Title: Vibrio cholerae N16961 proteome across rpoN deletion and hapR complementation

Vibrio cholerae N16961, an El Tor strain, naturally carries a frameshift in hapR, the master quorum-sensing regulator of high cell density. Restoring a working hapR in this background brings back quorum-sensing control. RpoN is the alternative sigma factor sigma-54, which is needed to transcribe many flagellar genes as well as nitrogen and other metabolic genes. Whole cells of the parent strain, a hapR-complemented strain, an rpoN deletion and an rpoN deletion with hapR complemented were compared.

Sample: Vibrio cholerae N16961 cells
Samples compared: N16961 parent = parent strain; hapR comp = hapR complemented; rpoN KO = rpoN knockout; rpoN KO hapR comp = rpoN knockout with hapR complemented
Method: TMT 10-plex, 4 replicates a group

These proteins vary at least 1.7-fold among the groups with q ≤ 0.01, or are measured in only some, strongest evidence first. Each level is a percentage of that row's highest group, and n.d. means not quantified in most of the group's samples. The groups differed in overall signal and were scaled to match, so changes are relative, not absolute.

gene,protein_name,N16961 parent,hapR comp,rpoN KO,rpoN KO hapR comp
VC_1590,Acetolactate synthase,8,13,20,100
VC_A0689,Phasin_2 domain-containing protein,7,66,9,100
VC_A0690,Acetyl-CoA acetyltransferase,11,53,13,100
VC_A0883,Non-hemolytic enterotoxin lytic component L1,11,53,12,100
flaA,Flagellin A,88,100,14,11
VC_A0688,Polyhydroxyalkanoic acid synthase,7,54,9,100
VC_1591,"Oxidoreductase, short-chain dehydrogenase/reductase family",7,13,18,100
flaC,Flagellin C,80,100,15,13
VC_2197,Flagellar hook protein FlgE,98,100,14,11
VC_A0691,Acetoacetyl-CoA reductase,9,64,9,100
acsA,Acetyl-coenzyme A synthetase,14,45,19,100
VC_2207,FlgO domain-containing protein,98,100,15,16
VC_A0663,Methyl-accepting chemotaxis protein,100,29,93,18
flaD,Flagellin D,91,100,12,10
VC_1512,"Formate dehydrogenase, iron-sulfur subunit",100,90,15,11
cheR2,Chemotaxis protein methyltransferase 2,28,100,21,72
VC_0010,"Amino acid ABC transporter, periplasmic amino acid-binding portion",100,28,82,20
VC_A0268,Methyl-accepting chemotaxis protein,26,71,24,100
VC_1403,Methyl-accepting chemotaxis protein,29,100,23,80
VC_A0877,"Hydrolase, putative",20,44,24,100
VC_2206,Lipoprotein,83,100,21,19
hap,Hemagglutinin/proteinase,14,100,19,87
prtV,Pre-pro-metalloprotease PrtV,24,45,44,100
VC_0018,16 kDa heat shock protein A,100,60,66,20
VC_1394,Methyl-accepting chemotaxis protein,25,92,24,100
VC_1819,Aldehyde dehydrogenase,59,100,14,14
crl,Sigma factor-binding protein Crl,25,61,31,100
padC,Probable phenolic acid decarboxylase,21,25,52,100
VC_A1113,Putrescine-binding periplasmic protein,25,69,26,100
VC_0972,"Porin, putative",100,41,45,22
VC_1585,Catalase,23,23,100,56
VC_1362,"Amino acid ABC transporter, periplasmic amino acid-binding protein",27,70,34,100
VC_1397,Phosphorelay protein LuxU,35,100,28,77
glpK,Glycerol kinase,100,51,93,28
ompV,Outer membrane protein OmpV,69,43,100,25
VC_A0923,Methyl-accepting chemotaxis protein,100,39,100,31
VC_A0882,Non-hemolytic enterotoxin lytic component L1,22,81,21,100
VC_1577,Lipid A biosynthesis lauroyl acyltransferase,62,40,100,28
VC_A1034,Methyl-accepting chemotaxis protein,28,64,31,100
tnaA,Tryptophanase,36,41,26,100
VC_A1092,Methyl-accepting chemotaxis protein,31,71,35,100
dctP,C4-dicarboxylate-binding periplasmic protein DctP,48,100,11,8
VC_A0639,AcrA/AcrE family protein,27,61,32,100
katG,Catalase-peroxidase,31,61,38,100
VC_A1088,Methyl-accepting chemotaxis protein,32,71,37,100
cheB3,Protein-glutamate methylesterase/protein-glutamine glutaminase 3,38,100,28,54
VC_A0981,PBPb domain-containing protein,28,85,23,100
VC_A1056,Methyl-accepting chemotaxis protein,32,64,31,100
VC_A0116,ClpB protein,30,47,62,100
VC_A0738,TraF protein,28,76,33,100
VC_A1087,"Anti-sigma F factor antagonist, putative",32,71,37,100
VC_0706,"Sigma-54 modulation protein, putative",100,52,99,32
VC_A0119,ImpA_N domain-containing protein,25,38,53,100
VC_A0988,Methyl-accepting chemotaxis protein,29,65,36,100
VC_A0978,"Amino acid ABC transporter, periplasmic amino acid-binding protein, putative",26,66,28,100
VC_0687,"Carbon starvation protein A, putative",100,75,76,34
VC_0736,Isocitrate lyase,26,66,73,100
flaB,Flagellin B,85,100,32,27
VC_1643,Methyl-accepting chemotaxis protein,28,72,32,100
VC_2529,RNA polymerase sigma-54 factor,91,100,22,22
VC_A1054,NAD(P)-bd_dom domain-containing protein,35,68,38,100
VC_A0685,"Iron(III) ABC transporter, periplasmic iron-compound-binding protein",32,55,41,100
VC_A1069,Methyl-accepting chemotaxis protein,35,40,100,84
VC_1185,GGDEF family protein,100,60,37,26
VC_A1039,"Amino acid ABC transporter, periplasmic amino acid-binding protein",34,51,41,100
VC_1678,Phage shock protein A,96,100,32,24
VC_0617,"Peptide ABC transporter, ATP-binding protein",100,49,84,32
VC_A0032,Uncharacterized protein,25,52,36,100
VC_1008,Sodium-type flagellar protein MotY,100,97,29,33
VC_A0900,Lactamase_B domain-containing protein,29,62,26,100
VC_0194,Glutathione hydrolase proenzyme,38,38,98,100
btuB,Vitamin B12 transporter BtuB,100,65,90,34
VC_0620,"Peptide ABC transporter, periplasmic peptide-binding protein",100,46,74,37
VC_1248,Methyl-accepting chemotaxis protein,34,71,40,100
VC_A0898,"6-phosphogluconate dehydrogenase, decarboxylating",100,67,79,37
VC_A1033,"Extracellular solute-binding protein, putative",38,69,39,100
VC_1402,"Purine-binding chemotaxis protein Chew, putative",39,100,37,79
VC_1523,PBP_domain domain-containing protein,91,100,40,41
VC_A0136,Glycerophosphoryl diester phosphodiesterase,100,64,85,33
VC_2613,Phosphoribulokinase,35,58,38,100
VC_A0108,Type VI secretion system contractile sheath large subunit,38,61,87,100
VC_0098,Methyl-accepting chemotaxis protein,36,65,41,100
VC_A0895,Chemotactic transducer-related protein,38,66,45,100
glgC2,Glucose-1-phosphate adenylyltransferase 2,39,63,42,100
VC_A0656,Fructokinase,39,54,51,100
VC_A0994,Amidinotransferase,91,63,100,36
VC_0665,Sigma-54 dependent transcriptional regulator,40,56,55,100
VC_1710,PAS/EAL family protein,35,79,42,100
VC_A0031,Methyl-accepting chemotaxis protein,42,81,41,100
VC_A0114,Type VI secretion system baseplate subunit TssK,30,46,60,100
VC_1449,Uncharacterized protein,43,34,100,44
VC_0462,Twitching motility protein PilT,41,74,50,100
VC_A0115,DotU domain-containing protein,29,38,52,100
VC_A0659,Protein F-related protein,80,100,36,41
zwf,Glucose-6-phosphate 1-dehydrogenase,100,71,83,41
VC_1579,Enterobactin synthetase component F-related protein,66,41,100,34
VC_2305,Outer membrane protein OmpK,100,79,63,35
flgI,Flagellar P-ring protein,96,100,28,27
VC_1511,"Formate dehydrogenase, cytochrome B556 subunit",87,100,29,34
VC_A1095,Phosphorelay protein LuxU,43,78,46,100
hlyB,Methyl-accepting chemotaxis protein HlyB,42,61,78,100
VC_1868,Methyl-accepting chemotaxis protein,39,74,40,100
VC_A1096,Chemotaxis protein CheY,40,80,43,100
VC_A0759,"Arginine ABC transporter, periplasmic arginine-binding protein",43,65,44,100
VC_A0176,Methyl-accepting chemotaxis protein,88,100,42,56
VC_1406,Methyl-accepting chemotaxis protein,44,73,50,100
VC_A0957,Malate synthase-related protein,26,82,100,61
VC_2191,Flagellar hook-associated protein 1,99,100,43,37
VC_1349,Phosphorelay protein LuxU,43,79,49,100
VC_2212,Fe3+-citrate ABC transporter substrate-binding protein,92,39,100,36
VC_A0025,"Transporter, NadC family",100,55,75,34
VC_1077,Uncharacterized protein,100,63,63,32
VC_1089,Periplasmic binding protein-related protein,46,81,51,100
VC_1031,Inosine monophosphate dehydrogenase-related protein,44,78,61,100
VC_2264,UPF0325 protein VC_2264,40,56,56,100
VC_1890,NADH dehydrogenase,100,62,97,41
VC_2657,Fumarate reductase iron-sulfur subunit,34,39,40,100
VC_A0945,Maltodextrin-binding protein,97,100,73,46
VC_0522,"Beta-ketoadipate enol-lactone hydrolase, putative",79,52,100,37
VC_A0658,Methyl-accepting chemotaxis protein,42,58,46,100
VC_0697,PilZ domain-containing protein,40,64,49,100
VC_A1063,"Ornithine decarboxylase, inducible",100,47,81,24
VC_0880,Efflux pump component MtrF,88,52,100,37
VC_2067,MinD-related protein,78,100,42,57
VC_A0901,DSBA domain-containing protein,50,74,45,100
VC_A1011,Glutaredoxin-related protein,49,77,48,100
VC_A1008,"Outer membrane protein, putative",84,100,83,36
rbsA,Ribose import ATP-binding protein RbsA,100,77,93,46
VC_2698,Aspartate ammonia-lyase,100,69,85,46
VC_2038,Phosphorelay protein LuxU,45,85,49,100
VC_0799,Citrate lyase alpha chain,100,38,79,45
VC_1516,Iron-sulfur cluster-binding protein,96,100,33,32
apt,Adenine phosphoribosyltransferase,100,75,96,46
VC_A0130,Autoinducer 2-binding periplasmic protein LuxP,100,83,92,48
VC_1967,Methyl-accepting chemotaxis protein,50,82,48,100
VC_1084,Histidine kinase,42,73,51,100
VC_0547,Aspartokinase,100,61,80,42
VC_A0843,Glyceraldehyde 3-phosphate dehydrogenase,100,78,86,48
VC_A1086,Response regulator,49,86,57,100
VC_A0645,VOC domain-containing protein,45,98,39,100
VC_A0034,HDOD domain-containing protein,43,71,51,100
VC_A0848,GGDEF family protein,48,83,53,100
VC_2601,Sodium-type flagellar protein MotX,89,100,27,25
VC_A0859,"Oxidoreductase, aldo/keto reductase 2 family",100,59,87,37
VC_2008,Pyruvate kinase,49,82,54,100
VC_A0107,Type VI secretion system contractile sheath small subunit,40,61,79,100
rbsK,Ribokinase,99,79,100,48
ilvC,Ketol-acid reductoisomerase (NADP(+)),50,56,72,100
VC_A0345,DUF1349 domain-containing protein,40,59,56,100
VC_2697,GGDEF family protein,89,48,100,44
rpoS,RNA polymerase sigma factor RpoS,72,100,43,88
VC_A0137,Glycerol-3-phosphate transporter,99,69,100,47
gbpA,GlcNAc-binding protein A,41,40,100,62
VC_A0129,"Ribose ABC transporter, permease protein",97,74,100,45
VC_1950,Trimethylamine-N-oxide reductase,50,55,73,100
VC_0463,Twitching motility protein PilT,51,81,55,100
hlyA,Hemolysin,43,45,100,64
VC_0089,Cytochrome c551 peroxidase,23,41,27,100
VC_1300,L-serine dehydratase,100,64,79,49
VC_A0773,Methyl-accepting chemotaxis protein,100,84,73,44
VC_1249,Glycine cleavage system transcriptional repressor,46,71,76,100
VC_0911,Trehalose-6-phosphate hydrolase,100,76,92,51
VC_2374,"Glutamate synthase, small subunit",100,81,81,49
VC_A0574,N-acetyltransferase domain-containing protein,51,80,58,100
VC_2011,Outer membrane protein beta-barrel domain-containing protein,45,54,80,100
pgl,6-phosphogluconolactonase,100,75,86,49
VC_A0558,"Gamma-glutamyltranspeptidase, putative",43,68,47,100
ompW,Outer membrane protein W,43,63,44,100
VC_0008,"Amino acid ABC transporter, ATP-binding protein",100,50,93,54
VC_A0881,Inclusion body protein,34,66,37,100
VC_2081,High-affinity zinc uptake system protein ZnuA,61,73,50,100
VC_A0584,"Glutathione S-transferase, putative",50,73,51,100
lamB,Maltoporin,95,100,76,48
rnb,Exoribonuclease 2,98,80,100,53
VC_A0860,Alpha-amylase,96,100,75,53
VC_0139,DPS family protein,47,66,50,100
VC_A0068,Methyl-accepting chemotaxis protein,100,62,91,38
VC_A0719,Histidine kinase,48,86,53,100
VC_2068,Flagellar biosynthesis protein FlhF,86,100,47,68
VC_A0779,DAO domain-containing protein,100,79,88,54
tdh,L-threonine 3-dehydrogenase,88,70,100,53
VC_A0830,"Transcriptional regulator, LysR family",52,76,57,100
VC_1675,"Multidrug resistance protein, putative",42,71,45,100
VC_A0657,Glycerol-3-phosphate dehydrogenase,100,83,86,54
VC_1539,Probable ketoamine kinase VC_1539,47,70,51,100
VC_2208,Flagellar protein FlgT,96,100,57,57
VC_0173,"Peptide ABC transporter, permease protein",100,72,85,52
VC_2133,Flagellar M-ring protein,92,100,56,62
VC_1674,"Periplasmic linker protein, putative",55,76,59,100
VC_2131,Flagellar assembly protein FliH,91,100,55,71
VC_0995,"PTS system, N-acetylglucosamine-specific IIABC component",51,61,53,100
VC_A0747,Glycerol-3-phosphate dehydrogenase,100,86,95,56
pyrD,Dihydroorotate dehydrogenase (quinone),100,75,88,56
VC_1647,Transport protein,55,39,100,44
cobB,NAD-dependent protein deacylase,47,78,53,100
VC_A0212,Sugar ABC transporter ATPase,53,68,47,100
VC_1889,"Ribosomal-protein-serine acetyltransferase, putative",47,65,40,100
VC_A0557,GGDEF family protein,53,80,54,100
VC_0449,Methyl-accepting chemotaxis protein,100,80,85,50
VC_2222,Smr domain-containing protein,100,64,90,47
VC_A0681,3'3'-cGAMP-specific phosphodiesterase 1,57,100,55,99
VC_1951,Cytochrome c-type protein,38,50,65,100
VC_2045,Superoxide dismutase,100,77,79,41
htpG,Chaperone protein HtpG,100,83,81,55
VC_0072,Sensory box/GGDEF family protein,51,83,52,100
pta,Phosphate acetyltransferase,100,87,81,56
kbl,2-amino-3-ketobutyrate coenzyme A ligase,99,77,100,57
VC_0900,GGDEF family protein,70,56,100,63
fliG,Flagellar motor switch protein FliG,84,100,52,86
VC_1353,GGDEF family protein,57,76,63,100
VC_1337,Citrate synthase,45,72,50,100
VC_1370,GGDEF family protein,37,66,45,100
tatA,Sec-independent protein translocase protein TatA,100,69,48,33
VC_2413,Acetyltransferase component of pyruvate dehydrogenase complex,100,85,80,56
VC_0200,Iron(III) compound receptor,94,63,100,46
VC_A0211,Histidine kinase,35,84,42,100
VC_0910,"PTS system, trehalose-specific IIBC component",100,74,100,57
VC_1673,"Transporter, AcrB/D/F family",53,74,53,100
VC_A0697,Histidine kinase,83,100,50,55
VC_1641,EAL domain-containing protein,53,74,64,100
VC_1050,Response regulator,64,57,100,58
VC_1359,"Amino acid ABC transporter, ATP-binding protein",53,68,48,100
VC_0612,"Cellobiose/cellodextrin-phosphorylase, putative",100,62,87,49
VC_2064,Protein phosphatase CheZ,70,88,49,100
VC_A0198,DNA (cytosine-5-)-methyltransferase,95,55,100,57
VC_2637,Peroxiredoxin family protein/glutaredoxin,100,84,74,42
VC_1235,Sodium/dicarboxylate symporter,96,75,100,49
lpxC,UDP-3-O-acyl-N-acetylglucosamine deacetylase,100,69,58,49
blc,Outer membrane lipoprotein Blc,58,77,70,100
VC_2750,GGDEF family protein,56,75,100,96
flhA,Flagellar biosynthesis protein FlhA,90,100,58,73
VC_1549,"Glycerol-3-phosphate ABC transporter, periplasmic glycerol-3-phosphate-binding protein",87,100,72,39
VC_1081,Response regulator,58,82,69,100
rplK,Large ribosomal subunit protein uL11,100,83,85,58
VC_0615,Endoglucanase-related protein,100,59,96,50
VC_A0269,"Decarboxylase, group II",48,76,48,100
fabF,3-oxoacyl-[acyl-carrier-protein] synthase 2,100,80,87,57
VC_A0829,Acetyl-CoA synthase,55,82,66,100
VC_A0571,Minor tail protein,48,70,62,100
VC_1284,6-phospho-beta-glucosidase,50,78,59,100
deoB,Phosphopentomutase,100,79,65,57
VC_A0178,FrnE protein,55,80,72,100
VC_0184,Core-binding (CB) domain-containing protein,56,100,56,95
VC_1367,GGDEF family protein,100,58,42,37
VC_1603,PBPb domain-containing protein,55,100,54,95
zapB,Cell division protein ZapB,100,61,61,46
VC_2341,"Long-chain-fatty-acid--CoA ligase, putative",56,85,75,100
VC_A0238,Histidine kinase,51,67,62,100
VC_0811,NERD domain-containing protein,100,69,91,57
rplL,Large ribosomal subunit protein bL12,100,74,71,52
VC_A0644,"NADH oxidase, putative",57,79,57,100
VC_A0801,Inosine-guanosine kinase,100,76,63,56
VC_2647,Transcriptional regulator,94,58,100,47
cdpA,Cyclic di-GMP phosphodiesterase CdpA,100,71,82,46
groES1,Co-chaperonin GroES 1,100,90,62,50
VC_0097,Flagellar protein FliL,55,71,64,100
efp,Elongation factor P,100,78,74,55
VC_1120,Amino_oxidase domain-containing protein,55,78,63,100
fnr,Fumarate and nitrate reduction regulatory protein,100,78,81,54
VC_2456,Porin domain-containing protein,55,87,55,100
VC_0365,Bacterioferritin,59,92,55,100
groEL2,Chaperonin GroEL 2,100,82,72,56
VC_0734,Malate synthase,51,88,96,100
VC_0937,"Exopolysaccharide biosynthesis protein, putative",60,83,55,100
atpC,ATP synthase epsilon chain,100,79,54,49
VC_1264,"Iron-regulated protein A, putative",50,56,67,100
hupB,DNA-binding protein HU-beta,100,91,66,48
VC_0502,"Type IV pilin, putative",57,71,92,100
prpB,2-methylisocitrate lyase,52,82,56,100
VC_2418,Thiol:disulfide interchange protein,100,58,56,48
hupA,DNA-binding protein HU-alpha,55,60,88,100
fabV2,Enoyl-[acyl-carrier-protein] reductase [NADH] 2,57,76,63,100
rpsR,Small ribosomal subunit protein bS18,100,75,85,56
VC_A0781,Uncharacterized protein,54,73,62,100
VC_1840,4HBT domain-containing protein,44,57,68,100
VC_A0120,IcmF-related protein,55,66,72,100
VC_1997,Lipoprotein,55,80,70,100
rpmG,Large ribosomal subunit protein bL33,100,78,89,55
VC_2190,Flagellar hook-associated protein FlgL,92,100,65,46
VC_0076,Universal stress protein,60,100,57,87
dns,Extracellular deoxyribonuclease,90,63,100,51
VC_1676,Phage shock protein C,98,100,53,72
VC_A0960,GGDEF family protein,86,63,100,53
VC_A0501,Uncharacterized protein,55,91,74,100
rmf,Ribosome modulation factor,53,75,70,100
VC_2416,"2`,3`-cyclic-nucleotide 2`-phosphodiesterase, putative",100,81,84,53
VC_1183,Agglutination protein,55,76,88,100
rpmE2,Large ribosomal subunit protein bL31B,66,90,53,100
VC_A0328,"Biphenyl-2,3-diol 1,2-dioxygenase III-related protein",55,82,60,100
VC_A0316,"Acetyltransferase, putative",55,75,65,100
VC_1663,Heat shock protein HslJ,53,100,78,87
VC_A0891,PepSY domain-containing protein,92,68,100,55
VC_0514,Methyl-accepting chemotaxis protein,50,61,75,100
VC_2683,Cystathionine gamma-synthase,100,71,99,53

Flagellins A, C and D, the hook protein FlgE and nearby flagellar proteins are sharply lower in both strains lacking rpoN, in keeping with sigma-54 driving flagellar gene expression. The HapR-activated hemagglutinin/protease HapA is high only where hapR is restored, with or without rpoN. The polyhydroxyalkanoate cluster VC_A0688–VC_A0691 (PHA synthase, phasin, acetyl-CoA acetyltransferase and acetoacetyl-CoA reductase) rises together when hapR is restored, and most of all when rpoN is also deleted.